## Polar metabolites and lipids in wild-type and Ankrd55-deficient mouse CD4+ T cells under Th0 and Th17 conditions (HILIC positive mode)

Naive CD4+ T cells from wild-type or Ankrd55-deficient C57BL/6 mice were activated on anti-CD3/anti-CD28 for three days, either without added cytokines (Th0) or with IL-6 and TGF-β1 to drive Th17 differentiation. ANKRD55 is an autoimmune-disease risk gene whose protein associates with mitochondria. Its loss impairs T cell proliferation and IL-17 production. Methanol extracts of the cells were profiled by hydrophilic-interaction LC-MS in positive ion mode.

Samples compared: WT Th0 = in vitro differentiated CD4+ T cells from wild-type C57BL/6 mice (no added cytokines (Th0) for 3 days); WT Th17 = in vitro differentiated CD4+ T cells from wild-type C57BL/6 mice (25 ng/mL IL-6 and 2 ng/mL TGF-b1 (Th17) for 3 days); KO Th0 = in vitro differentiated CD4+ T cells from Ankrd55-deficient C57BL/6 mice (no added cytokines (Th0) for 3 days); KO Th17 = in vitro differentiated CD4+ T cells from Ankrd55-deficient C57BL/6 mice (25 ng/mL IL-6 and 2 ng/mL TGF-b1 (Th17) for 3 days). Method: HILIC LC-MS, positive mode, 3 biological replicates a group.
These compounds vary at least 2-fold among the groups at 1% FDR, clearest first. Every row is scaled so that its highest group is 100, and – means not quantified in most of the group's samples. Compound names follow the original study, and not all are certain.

| molecule | WT Th0 | WT Th17 | KO Th0 | KO Th17 |
| --- | --- | --- | --- | --- |
| Guanosine | 1 | 48 | 1 | 100 |
| Inosine | <1 | 70 | 1 | 100 |
| Biopterin | 100 | <1 | 94 | 9 |
| Adenosine | 7 | 63 | 8 | 100 |
| GlcCer 18:2;O2/22:0 | 8 | 83 | 20 | 100 |
| LPC O-18:0 | 86 | 12 | 100 | 13 |
| Citrulline | 83 | 5 | 100 | 4 |
| Pterin | 100 | 16 | 74 | 23 |
| DG 36:4 | 100 | 11 | 87 | 27 |
| LPE 18:0 | 88 | 19 | 100 | 26 |
| SM 18:1;O2/22:0 | 100 | 19 | 95 | 31 |
| Cer 18:1;O2/22:0 | 76 | 19 | 100 | 25 |
| Ile-Ile | 62 | 12 | 100 | 25 |
| Cytidine | 17 | 55 | 18 | 100 |
| Glutamine | 100 | 8 | 78 | 14 |
| SM 18:1;O2/20:0 | 100 | 18 | 82 | 32 |
| PE 35:2 | 22 | 64 | 24 | 100 |
| LPC 24:0 | 86 | 21 | 100 | 16 |
| DG 38:5 | 95 | 20 | 100 | 40 |
| SM 18:1;O2/18:0 | 95 | 24 | 100 | 33 |
| 5-Methylcytidine | 82 | 19 | 100 | 22 |
| 1-Methyladenosine | 86 | 25 | 100 | 31 |
| Tyrosine | 85 | 28 | 100 | 37 |
| LPC 20:0 | 95 | 18 | 100 | 26 |
| SM 18:1;O2/18:3 | 91 | 25 | 100 | 39 |
| Cer 18:1;O2/18:0 | 71 | 25 | 100 | 30 |
| LPC 17:0 | 86 | 25 | 100 | 40 |
| SM 18:1;O2/17:0 | 84 | 20 | 100 | 38 |
| Thiamine | 79 | 28 | 100 | 40 |
| N1-Acetylspermidine | 78 | 27 | 100 | 29 |
| Cer 18:1;O2/24:0 | 84 | 28 | 100 | 39 |
| LPE P-18:0 or LPE O-18:1 | 79 | 24 | 100 | 26 |
| LPC 20:4 | 68 | 19 | 100 | 26 |
| PC P-36:0 or PC O-36:1 | 100 | 31 | 100 | 26 |
| LPC 22:6 | 73 | 20 | 100 | 56 |
| 1-Methylguanosine | 80 | 21 | 100 | 19 |
| Cer 18:1;O2/20:0 | 71 | 26 | 100 | 35 |
| PC P-38:2 or PC O-38:3 | 86 | 31 | 100 | 35 |
| LPC 18:0 | 93 | 27 | 100 | 36 |
| Cer 18:1;O2/17:0 | 70 | 20 | 100 | 30 |
| DG 36:3 | 100 | 17 | 76 | 32 |
| SM 18:1;O2/16:0 | 95 | 32 | 100 | 49 |
| GlcCer 18:1;O2/23:0 | 27 | 83 | 27 | 100 |
| LPC 16:0 | 86 | 30 | 100 | 43 |
| Argininosuccinic acid | 95 | 29 | 100 | 35 |
| DG 36:2 | 100 | 16 | 67 | 30 |
| LPE 16:0 | 87 | 32 | 100 | 50 |
| N-Acetylputrescine | 31 | 82 | 42 | 100 |
| LPC 14:0 | 78 | 28 | 100 | 43 |
| Deoxycytidine | 100 | 22 | 80 | 32 |
| LPC 18:2 | 68 | 25 | 100 | 42 |
| LPC O-16:0 | 85 | 30 | 100 | 40 |
| N-Acetylgalactosamine | 83 | 23 | 100 | 51 |
| S-Adenosylmethionine | 100 | 34 | 98 | 46 |
| S-Adenosylhomocysteine | 79 | 30 | 100 | 46 |
| Cystine | 71 | 23 | 100 | 36 |
| N6,N6-Dimethyllysine | 95 | 33 | 100 | 48 |
| Carnitine | 41 | 93 | 38 | 100 |
| Creatine | 38 | 89 | 39 | 100 |
| CAR 4:0;OH | 37 | 75 | 30 | 100 |
| Guanidoacetic acid | 36 | 93 | 38 | 100 |
| Indoleacetic acid | 100 | 39 | 75 | 18 |
| PE 37:4 | 36 | 54 | 40 | 100 |
| Glycerophosphocholine | 89 | 39 | 100 | 33 |
| GABA | 43 | 95 | 45 | 100 |
| CAR 2:0 | 46 | 91 | 48 | 100 |
| LPC 22:5 | 73 | 32 | 100 | 69 |
| PC P-32:1 or PC O-32:2 | 49 | 82 | 47 | 100 |
| CAR 7:1 | 48 | 81 | 46 | 100 |
| Xanthine | 100 | 50 | 91 | 39 |
| LPE 16:1 | 50 | 51 | 51 | 100 |
| Cer 18:1;O2/20:1 | 71 | 49 | 100 | 36 |

The culture condition separates the groups more than genotype does. Guanosine, inosine, adenosine and cytidine are higher under Th17 conditions and reach their maximum in knockout Th17 cells. Biopterin, pterin, citrulline, glutamine and several sphingomyelins and ceramides are higher in Th0 cells of both genotypes.